## Polar metabolites in human NALM6 leukemia cells after copper chelation with BCS, with or without copper add-back

NALM6 B-cell leukemia cells were grown for 6-8 days with vehicle, with the copper chelator bathocuproinedisulfonic acid (BCS), or with BCS plus copper(II) chloride to restore copper. Copper is a cofactor of cytochrome c oxidase (complex IV), so depleting it can impair mitochondrial respiration. Respiration in turn supports aspartate production and the DHODH step of pyrimidine synthesis. Polar metabolites were measured by targeted HILIC LC-MS.

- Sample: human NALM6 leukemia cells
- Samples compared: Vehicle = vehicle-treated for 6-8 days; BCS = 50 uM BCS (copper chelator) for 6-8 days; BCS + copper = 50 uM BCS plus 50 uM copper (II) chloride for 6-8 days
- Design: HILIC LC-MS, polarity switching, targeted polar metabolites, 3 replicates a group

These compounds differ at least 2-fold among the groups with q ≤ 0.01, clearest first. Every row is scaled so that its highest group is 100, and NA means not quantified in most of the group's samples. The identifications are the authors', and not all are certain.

compound,Vehicle,BCS,BCS + copper
Carbamoylaspartic acid,1,100,<1
IMP,3,100,3
Glycerol 3-phosphate,6,100,5
Dihydroorotic acid,<1,100,<1
Aspartic acid,75,5,100
Saccharopine,11,100,14
UDP-GlcNAc,92,12,100
AICAR,9,95,100
UTP,99,16,100
Sedoheptulose 7-phosphate,16,100,15
CAR 4:0,100,17,96
Phosphoenolpyruvic acid,100,10,100
CTP,97,18,100
Citric acid,91,24,100
3-Phosphoglyceric acid,100,28,91
Cystathionine,100,23,94
Ribose 1-phosphate,31,100,28
GMP,36,100,19
Hexose phosphate,35,100,32
Phosphocholine,93,33,100
Fumaric acid,100,38,89
"Fructose 1,6-bisphosphate",38,100,35
5'-Methylthioadenosine,100,30,97
Glucose 6-phosphate,40,100,36
cis-Aconitic acid,100,29,79
Sarcosine,100,33,69
Alanine,100,33,68
N-Formylmethionine,82,35,100
Guanidoacetic acid,53,100,47
NADH,61,100,48

Under BCS, the pyrimidine intermediates carbamoylaspartate and dihydroorotate rise sharply while aspartate, UTP and CTP are at their lowest, a pattern expected when DHODH and aspartate synthesis are limited by reduced electron transport; copper add-back restores all of these. IMP and glycerol 3-phosphate also peak under BCS and return to vehicle levels with copper. AICAR is high in both BCS groups, so it is not reversed by copper.